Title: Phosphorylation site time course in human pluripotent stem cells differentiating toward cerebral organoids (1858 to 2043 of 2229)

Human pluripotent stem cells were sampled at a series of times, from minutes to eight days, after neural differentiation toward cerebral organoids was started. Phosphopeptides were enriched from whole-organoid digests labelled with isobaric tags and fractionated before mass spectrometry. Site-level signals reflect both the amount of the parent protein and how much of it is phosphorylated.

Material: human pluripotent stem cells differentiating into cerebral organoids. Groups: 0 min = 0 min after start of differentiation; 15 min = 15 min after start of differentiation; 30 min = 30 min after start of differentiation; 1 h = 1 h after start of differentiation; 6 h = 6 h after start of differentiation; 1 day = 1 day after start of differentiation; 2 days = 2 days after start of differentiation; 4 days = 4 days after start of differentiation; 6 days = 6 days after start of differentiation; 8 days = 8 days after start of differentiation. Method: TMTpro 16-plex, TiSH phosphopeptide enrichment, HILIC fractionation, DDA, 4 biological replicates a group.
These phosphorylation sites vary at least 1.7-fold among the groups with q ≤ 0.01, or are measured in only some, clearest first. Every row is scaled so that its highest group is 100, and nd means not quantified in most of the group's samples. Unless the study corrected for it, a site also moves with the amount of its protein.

gene	site	protein_id	description	0 min	15 min	30 min	1 h	6 h	1 day	2 days	4 days	6 days	8 days
FNDC3A	S213	Q9Y2H6	Fibronectin type-III domain-containing protein 3A	62	57	51	57	45	51	62	52	79	100
EIF3C	S909	Q99613	Eukaryotic translation initiation factor 3 subunit C	56	47	53	53	53	54	57	70	100	54
SYN1	S427	P17600	Synapsin-1	92	91	100	93	91	75	64	43	58	58
MAP7D1	S34	Q3KQU3	MAP7 domain-containing protein 1	58	55	57	56	63	56	71	89	94	100
REXO4	S15	Q9GZR2	RNA exonuclease 4	100	95	90	88	89	86	73	68	67	56
IRS2	S1100	Q9Y4H2	Insulin receptor substrate 2	95	100	98	100	92	68	53	56	63	72
MAP1B	S1400	P46821	Microtubule-associated protein 1B	42	44	40	43	42	54	65	76	97	100
CDK18	S89	Q07002	Cyclin-dependent kinase 18	54	55	61	59	59	67	88	99	100	93
SPIRE1	S387	Q08AE8	Protein spire homolog 1	59	56	56	63	58	56	62	72	83	100
SYNE2	S6361	Q8WXH0	Nesprin-2	47	44	50	55	50	51	58	83	86	100
CEP170	S838	Q5SW79	Centrosomal protein of 170 kDa	57	58	58	60	64	68	68	77	88	100
SH3BP4	S44	Q9P0V3	SH3 domain-binding protein 4	95	93	95	89	93	100	62	53	65	61
AGAP3	T324	Q96P47	Arf-GAP with GTPase, ANK repeat and PH domain-containing protein 3	57	55	54	55	56	67	69	55	64	100
CLASP2	S585	O75122	CLIP-associating protein 2	67	58	58	61	66	60	60	60	72	100
MAML1	S451	Q92585	Mastermind-like protein 1	66	68	61	57	67	85	88	100	95	97
PLEKHA4	S194	Q9H4M7	Pleckstrin homology domain-containing family A member 4	60	59	62	62	61	56	58	66	88	100
TAB2	S450	Q9NYJ8	TGF-beta-activated kinase 1 and MAP3K7-binding protein 2	61	51	45	46	46	53	70	73	100	82
SRRM2	S1727	Q9UQ35	Serine/arginine repetitive matrix protein 2	90	86	100	87	79	60	46	60	98	85
TCEAL3	S30	Q969E4	Transcription elongation factor A protein-like 3	55	66	59	61	61	65	62	100	80	97
ORC1	T375	Q13415	Origin recognition complex subunit 1	100	93	93	97	100	87	69	61	65	58
FCHO2	S394	Q0JRZ9	F-BAR domain only protein 2	47	45	54	58	52	54	69	89	100	84
H1-4	T4	P10412	Histone H1.4	51	50	50	49	55	53	62	75	100	99
SAFB2	S207	Q14151	Scaffold attachment factor B2	93	82	65	54	93	98	100	93	89	98
SSBP3	T360	Q9BWW4	Single-stranded DNA-binding protein 3	62	56	54	64	58	62	68	67	86	100
SORBS3	S373	O60504	Vinexin	55	57	57	55	56	60	74	68	77	100
ACIN1	S828	Q9UKV3	Apoptotic chromatin condensation inducer in the nucleus	86	88	100	100	100	73	46	72	63	51
CNKSR2	S393	Q8WXI2	Connector enhancer of kinase suppressor of ras 2	99	93	99	100	98	97	91	69	55	62
IQSEC1	S925	Q6DN90	IQ motif and SEC7 domain-containing protein 1	46	45	48	51	45	47	59	63	84	100
MAP1B	T1853	P46821	Microtubule-associated protein 1B	48	48	45	42	46	49	56	60	68	100
EIF6	S243	P56537	Eukaryotic translation initiation factor 6	100	92	100	92	84	70	52	61	75	68
TCOF1	S1473	Q13428	Treacle protein	95	91	88	82	83	84	100	59	59	52
PIP5K1C	S476	O60331	Phosphatidylinositol 4-phosphate 5-kinase type-1 gamma	53	57	60	54	49	56	57	66	75	100
RBM12B	S562	Q8IXT5	RNA-binding protein 12B	47	50	59	66	48	49	55	84	100	87
MAPK14	T180	Q16539	Mitogen-activated protein kinase 14	63	53	53	53	56	54	60	86	100	74
CDK17	S180	Q00537	Cyclin-dependent kinase 17	52	59	62	60	55	67	68	74	99	100
ERBB3	S686	P21860	Receptor tyrosine-protein kinase erbB-3	97	90	93	91	82	50	59	90	100	99
SMARCC2	S304	Q8TAQ2	SWI/SNF complex subunit SMARCC2	65	68	69	64	54	54	53	79	93	100
FAM110C	S202	Q1W6H9	Protein FAM110C	96	100	99	100	99	79	56	61	61	62
AMOTL1	S828	Q8IY63	Angiomotin-like protein 1	93	96	93	91	98	100	75	58	56	64
LSR	S467	Q86X29	Lipolysis-stimulated lipoprotein receptor	92	94	89	91	100	81	76	66	66	57
SPEG	S2393	Q15772	Striated muscle preferentially expressed protein kinase	100	88	99	97	85	75	67	58	55	67
GLCCI1	S397	Q86VQ1	Glucocorticoid-induced transcript 1 protein	59	57	59	55	59	72	79	81	89	100
GLI2	S970	P10070	Zinc finger protein GLI2	42	42	46	41	44	61	72	89	100	89
RICTOR	T1103	Q6R327	Rapamycin-insensitive companion of mTOR	73	69	70	71	80	79	48	65	74	100
PNN	S68	Q9H307	Pinin	53	43	45	46	54	52	54	81	100	52
DTL	S676	Q9NZJ0	Denticleless protein homolog	82	84	81	81	97	100	82	70	62	45
ANLN	T364	Q9NQW6	Anillin	84	100	92	75	99	92	82	55	52	47
ARID1A	S604	O14497	AT-rich interactive domain-containing protein 1A	81	76	71	57	88	86	96	100	88	94
CLN6	S31	Q9NWW5	Ceroid-lipofuscinosis neuronal protein 6	64	56	54	58	55	65	76	90	100	79
CHAMP1	S603	Q96JM3	Chromosome alignment-maintaining phosphoprotein 1	96	87	90	100	67	73	89	39	46	45
NCOR2	S956	Q9Y618	Nuclear receptor corepressor 2	95	87	84	84	96	91	100	69	59	51
EIF4ENIF1	S670	Q9NRA8	Eukaryotic translation initiation factor 4E transporter	54	56	55	58	52	59	69	84	90	100
PHACTR4	S464	Q8IZ21	Phosphatase and actin regulator 4	64	65	61	71	57	65	67	92	100	88
SPAST	T303	Q9UBP0	Spastin	99	87	84	95	100	93	97	54	59	74
RERE	S656	Q9P2R6	Arginine-glutamic acid dipeptide repeats protein	55	56	54	54	52	56	76	84	92	100
PSIP1	S118	O75475	PC4 and SFRS1-interacting protein	80	70	74	77	73	69	100	42	56	47
ASAP1	S1008	Q9ULH1	Arf-GAP with SH3 domain, ANK repeat and PH domain-containing protein 1	58	61	62	59	58	62	68	76	88	100
CENPA	S19	P49450	Histone H3-like centromeric protein A	59	57	56	56	56	55	65	84	94	100
MID1	S96	O15344	E3 ubiquitin-protein ligase Midline-1	69	68	67	68	65	63	55	74	80	100
ZMYND8	S610	Q9ULU4	MYND-type zinc finger-containing chromatin reader ZMYND8	100	90	93	93	85	77	82	63	46	50
NCOA6	S2018	Q14686	Nuclear receptor coactivator 6	56	56	50	55	62	65	69	95	100	71
PRKCD	S664	Q05655	Protein kinase C delta type	86	95	95	93	93	100	96	80	63	56
URGCP	S3	Q8TCY9	Up-regulator of cell proliferation	95	89	97	93	100	79	53	52	65	69
RAB11FIP1	S280	Q6WKZ4	Rab11 family-interacting protein 1	89	82	81	91	86	100	72	51	60	71
IRS2	S608	Q9Y4H2	Insulin receptor substrate 2	99	93	90	100	86	68	55	66	72	77
PNN	S66	Q9H307	Pinin	56	48	47	49	57	54	56	86	100	58
CHD7	S1874	Q9P2D1	Chromodomain-helicase-DNA-binding protein 7	41	46	46	45	52	64	54	100	76	83
TMPO	S184	P42167	Lamina-associated polypeptide 2, isoforms beta/gamma	53	54	54	54	53	58	77	86	91	100
SRFBP1	S205	Q8NEF9	Serum response factor-binding protein 1	92	93	91	90	89	78	100	58	57	56
DTL	S490	Q9NZJ0	Denticleless protein homolog	89	87	85	87	100	92	88	72	63	57
PHF20	S488	Q9BVI0	PHD finger protein 20	87	85	74	78	93	81	100	65	65	53
TRIM28	S489	Q13263	Transcription intermediary factor 1-beta	87	98	92	89	100	93	85	61	59	52
AKAP13	S1565	Q12802	A-kinase anchor protein 13	58	57	63	60	57	70	88	100	100	89
ATRX	S703	P46100	Transcriptional regulator ATRX	97	100	97	98	93	89	94	74	63	53
ESF1	S198	Q9H501	ESF1 homolog	75	74	65	73	81	65	100	42	47	43
SCRIB	S764	A0A0G2JNZ2	Protein scribble homolog	61	55	60	61	65	72	85	88	100	92
PRKCD	S645	Q05655	Protein kinase C delta type	95	100	100	96	97	99	98	75	62	57
MAP1A	S612	P78559	Microtubule-associated protein 1A	40	36	38	34	37	43	41	43	61	100
CEP170B	S1136	J3KQR7	Centrosomal protein of 170 kDa protein B	100	91	96	97	97	87	83	56	52	62
SRRM2	S510	Q9UQ35	Serine/arginine repetitive matrix protein 2	98	93	99	100	93	74	60	57	73	62
TAF11	S7	Q15544	Transcription initiation factor TFIID subunit 11	54	60	53	56	60	70	59	98	92	100
DDX17	S606	Q92841	Probable ATP-dependent RNA helicase DDX17	62	56	69	75	68	68	69	93	100	99
RBM12B	S377	Q8IXT5	RNA-binding protein 12B	66	64	70	66	66	73	51	87	94	100
CARMIL1	S1261	Q5VZK9	F-actin-uncapping protein LRRC16A	86	94	100	90	91	90	60	60	53	65
AJUBA	S119	Q96IF1	LIM domain-containing protein ajuba	53	54	57	60	52	57	61	93	100	80
SRRM2	S1483	Q9UQ35	Serine/arginine repetitive matrix protein 2	100	85	81	87	72	63	83	45	51	53
TBC1D1	S237	Q86TI0	TBC1 domain family member 1	69	48	55	56	66	61	77	100	65	55
STK39	S370	Q9UEW8	STE20/SPS1-related proline-alanine-rich protein kinase	100	93	83	97	94	84	80	70	56	68
ZNF318	S501	Q5VUA4	Zinc finger protein 318	74	73	63	55	80	80	86	100	86	80
ZRANB2	S280	O95218	Zinc finger Ran-binding domain-containing protein 2	100	99	85	97	92	70	83	59	72	48
GLCCI1	S131	Q86VQ1	Glucocorticoid-induced transcript 1 protein	56	54	54	57	55	67	84	81	89	100
SRRM1	S211	Q8IYB3	Serine/arginine repetitive matrix protein 1	93	97	100	95	94	71	51	52	84	79
FOXK2	S252	Q01167	Forkhead box protein K2	52	61	56	53	55	67	49	94	86	100
PTPN13	S969	Q12923	Tyrosine-protein phosphatase non-receptor type 13	58	58	57	56	71	100	99	84	77	67
MPHOSPH6	T147	Q99547	M-phase phosphoprotein 6	100	91	89	94	95	97	85	68	65	54
MIS18BP1	T702	Q6P0N0	Mis18-binding protein 1	100	99	98	100	90	92	91	67	60	58
PPP1R7	S24	Q15435	Protein phosphatase 1 regulatory subunit 7	58	56	61	65	57	59	62	91	94	100
HTATSF1	S721	O43719	17S U2 SnRNP complex component HTATSF1	45	45	50	53	46	47	47	95	100	85
PTPN14	S593	Q15678	Tyrosine-protein phosphatase non-receptor type 14	59	61	59	51	58	75	97	100	89	73
ANKRD11	S2374	Q6UB99	Ankyrin repeat domain-containing protein 11	61	57	61	72	65	67	75	94	100	69
NCL	S60	P19338	Nucleolin	93	96	100	66	86	75	70	57	57	58
STK39	S371	Q9UEW8	STE20/SPS1-related proline-alanine-rich protein kinase	98	89	84	100	92	86	84	61	56	73
RECQL5	S815	O94762	ATP-dependent DNA helicase Q5	93	84	88	100	70	71	84	47	46	55
CSNK2B	S205	P67870	Casein kinase II subunit beta	91	80	70	72	81	68	100	40	44	49
TBL1X	S45	O60907	F-box-like/WD repeat-containing protein TBL1X	60	62	58	56	63	72	92	100	79	66
SALL1	S941	Q9NSC2	Sal-like protein 1	92	94	97	92	94	100	56	63	41	34
SALL1	S1096	Q9NSC2	Sal-like protein 1	87	99	96	100	97	95	77	56	47	54
CHD7	T2542	Q9P2D1	Chromodomain-helicase-DNA-binding protein 7	64	60	47	49	88	99	93	77	89	100
H1-4	S2	P10412	Histone H1.4	55	53	53	53	59	56	65	75	98	100
ATF7IP	S445	Q6VMQ6	Activating transcription factor 7-interacting protein 1	92	99	94	100	80	79	79	56	68	62
PLCB3	S1105	Q01970	1-phosphatidylinositol 4,5-bisphosphate phosphodiesterase beta-3	100	97	95	95	100	81	95	68	62	53
CHD4	S1308	Q14839	Chromodomain-helicase-DNA-binding protein 4	50	69	69	49	52	61	61	100	95	95
BUB1B	S384	O60566	Mitotic checkpoint serine/threonine-protein kinase BUB1 beta	100	83	88	83	92	77	61	62	51	48
RRM2	T33	P31350	Ribonucleoside-diphosphate reductase subunit M2	97	100	98	91	100	85	74	57	61	58
RRP1B	S245	Q14684	Ribosomal RNA processing protein 1 homolog B	100	94	98	92	94	80	85	71	71	57
HNRNPC	S182	P07910	Heterogeneous nuclear ribonucleoproteins C1/C2	43	49	49	48	58	50	50	100	95	86
TRRAP	S2051	Q9Y4A5	Transformation/transcription domain-associated protein	57	50	57	56	57	58	61	81	100	68
XPR1	S668	Q9UBH6	Solute carrier family 53 member 1	55	61	65	61	60	65	66	89	98	100
INCENP	T239	Q9NQS7	Inner centromere protein	80	78	82	90	83	94	100	69	63	54
EPB41L3	T469	Q9Y2J2	Band 4.1-like protein 3	100	95	95	93	100	88	68	54	67	100
WDR62	S982	O43379	WD repeat-containing protein 62	90	100	96	98	95	100	62	64	53	48
THRAP3	S211	Q9Y2W1	Thyroid hormone receptor-associated protein 3	98	96	96	100	88	65	57	86	68	51
AFDN	S1328	P55196	Afadin	86	72	80	77	100	86	64	65	58	54
SAFB	S604	Q15424	Scaffold attachment factor B1	52	69	76	73	60	57	69	87	98	100
QSER1	S615	Q2KHR3	Glutamine and serine-rich protein 1	100	78	83	84	91	73	64	68	74	48
ANK1	S834	P16157	Ankyrin-1	42	45	45	53	47	44	41	40	66	100
HSPB1	S82	P04792	Heat shock protein beta-1	100	93	100	99	95	68	57	57	82	93
ZNF532	S456	Q9HCE3	Zinc finger protein 532	93	95	100	93	88	86	58	56	53	55
UCK2	S254	Q9BZX2	Uridine-cytidine kinase 2	86	96	92	100	96	97	89	66	65	57
ATXN2	S478	Q99700	Ataxin-2	53	54	53	47	67	61	70	78	84	100
RERE	T658	Q9P2R6	Arginine-glutamic acid dipeptide repeats protein	53	44	54	54	50	46	66	88	100	98
RPS6	S236	P62753	Small ribosomal subunit protein eS6	94	100	96	97	98	94	75	68	66	54
RNF2	S143	Q99496	E3 ubiquitin-protein ligase RING2	61	58	58	60	56	56	59	100	84	66
KMT2D	S1834	O14686	Histone-lysine N-methyltransferase 2D	54	79	65	41	64	85	77	94	79	100
DDX46	S106	Q7L014	Probable ATP-dependent RNA helicase DDX46	90	84	83	83	70	53	41	54	100	76
ADGRL2	S1334	O95490	Adhesion G protein-coupled receptor L2	46	49	36	40	54	63	40	63	93	100
KNOP1	T310	Q1ED39	Lysine-rich nucleolar protein 1	87	95	100	97	93	95	89	79	66	55
CCNL2	S427	Q96S94	Cyclin-L2	100	87	86	92	90	67	57	53	61	58
UIMC1	S101	Q96RL1	BRCA1-A complex subunit RAP80	97	97	96	100	97	85	88	91	78	58
ANK2	S1964	Q01484	Ankyrin-2	99	100	99	93	99	88	59	55	59	86
GIGYF1	S638	O75420	GRB10-interacting GYF protein 1	69	43	50	53	55	55	66	100	97	50
KDM2B	S778	Q8NHM5	Lysine-specific demethylase 2B	87	82	79	86	85	96	100	85	63	50
SPTBN1	T2187	Q01082	Spectrin beta chain, non-erythrocytic 1	69	87	97	100	67	68	56	53	53	52
SRRM1	S530	Q8IYB3	Serine/arginine repetitive matrix protein 1	100	92	96	94	88	65	55	67	84	63
BAZ2B	T1283	Q9UIF8	Bromodomain adjacent to zinc finger domain protein 2B	55	52	53	55	58	57	58	66	71	100
SLC4A7	S242	Q9Y6M7	Sodium bicarbonate cotransporter 3	64	58	52	51	55	54	56	79	100	81
FXR1	T597	P51114	RNA-binding protein FXR1	88	100	96	89	89	99	91	62	58	56
IGF2BP1	S438	Q9NZI8	Insulin-like growth factor 2 mRNA-binding protein 1	71	81	76	79	70	61	50	100	93	100
HNRNPF	S187	P52597	Heterogeneous nuclear ribonucleoprotein F	96	98	100	100	85	62	53	69	67	56
HMGN3	S6	Q15651	High mobility group nucleosome-binding domain-containing protein 3	57	56	55	52	54	55	53	70	82	100
DBNL	T291	Q9UJU6	Drebrin-like protein	50	53	54	55	52	53	71	60	86	100
MAP1B	S2211	P46821	Microtubule-associated protein 1B	54	57	53	52	51	58	72	75	89	100
TRIM24	S209	O15164	Transcription intermediary factor 1-alpha	76	92	91	100	82	83	64	58	57	64
ARHGAP23	S423	Q9P227	Rho GTPase-activating protein 23	100	88	95	97	91	78	69	56	77	93
SLC8A2	S622	Q9UPR5	Sodium/calcium exchanger 2	64	65	66	65	67	86	100	98	68	55
PRRC2B	S480	Q5JSZ5	Protein PRRC2B	68	52	56	58	62	60	57	77	100	65
STIM2	S661	Q9P246	Stromal interaction molecule 2	60	49	54	56	55	58	69	100	82	61
GPRIN1	S704	Q7Z2K8	G protein-regulated inducer of neurite outgrowth 1	71	69	68	66	67	74	91	45	61	100
ROBO1	S1492	Q9Y6N7	Roundabout homolog 1	74	79	81	73	76	100	87	80	61	57
SUPT16H	S1013	Q9Y5B9	FACT complex subunit SPT16	79	69	58	53	80	91	100	92	85	97
MIS18BP1	T218	Q6P0N0	Mis18-binding protein 1	96	95	100	93	87	88	93	63	56	55
ARFIP1	S132	P53367	Arfaptin-1	62	66	66	62	62	57	67	100	98	73
NCOR1	S2120	O75376	Nuclear receptor corepressor 1	53	54	58	55	55	64	77	93	100	94
ANKHD1	T1538	Q8IWZ3	Ankyrin repeat and KH domain-containing protein 1	93	86	77	86	100	99	90	54	63	80
PELP1	S1043	Q8IZL8	Proline-, glutamic acid- and leucine-rich protein 1	56	53	64	63	59	68	73	100	93	90
PPP2R5E	S33	Q16537	Serine/threonine-protein phosphatase 2A 56 kDa regulatory subunit epsilon isoform	65	60	57	68	66	65	83	100	97	100
RABGEF1	S124	Q9UJ41	Rab5 GDP/GTP exchange factor	90	84	75	70	100	89	87	56	62	69
CAMKV	T435	Q8NCB2	CaM kinase-like vesicle-associated protein	100	95	96	94	97	92	85	58	67	85
MBD3	S37	O95983	Methyl-CpG-binding domain protein 3	78	79	76	76	96	88	100	72	68	57
SRRM2	S876	Q9UQ35	Serine/arginine repetitive matrix protein 2	100	86	83	88	67	69	88	41	50	58
NASP	S421	P49321	Nuclear autoantigenic sperm protein	93	97	99	100	96	87	78	86	81	55
HMGN3	T10	Q15651	High mobility group nucleosome-binding domain-containing protein 3	56	56	54	52	53	53	58	63	76	100
HTATSF1	S616	O43719	17S U2 SnRNP complex component HTATSF1	46	41	45	51	40	46	54	89	100	87
SMARCA4	S1417	P51532	SWI/SNF-related matrix-associated actin-dependent regulator of chromatin subfamily A member 4	76	80	79	100	78	81	85	78	72	56
HEATR5A	S1647	Q86XA9	HEAT repeat-containing protein 5A	56	55	56	55	55	57	63	85	96	100
SBF1	T1138	O95248	Myotubularin-related protein 5	60	65	68	69	59	61	62	57	76	100
CDK18	S14	Q07002	Cyclin-dependent kinase 18	54	55	65	70	53	58	86	85	100	88
LEMD3	S144	Q9Y2U8	Inner nuclear membrane protein Man1	88	100	98	95	93	74	58	56	62	71
ANK2	S1976	Q01484	Ankyrin-2	86	89	86	83	88	76	57	48	61	100
H2AX	S140	P16104	Histone H2AX	68	66	66	65	64	60	57	83	100	78
USP1	S475	O94782	Ubiquitin carboxyl-terminal hydrolase 1	97	96	97	96	100	98	84	75	66	56
EIF4G1	S1092	Q04637	Eukaryotic translation initiation factor 4 gamma 1	57	52	52	52	73	66	69	72	74	100
MACF1	S5422	Q9UPN3-2	Microtubule-actin cross-linking factor 1, isoforms 1/2/3/4/5	100	90	82	83	96	95	84	65	58	67
RYBP	S101	Q8N488	RING1 and YY1-binding protein	70	66	68	67	68	56	100	37	38	35
REXO4	S111	Q9GZR2	RNA exonuclease 4	97	96	100	99	88	84	79	69	64	57
ZFP36L2	S490	P47974	mRNA decay activator protein ZFP36L2	52	55	55	54	55	56	55	66	100	72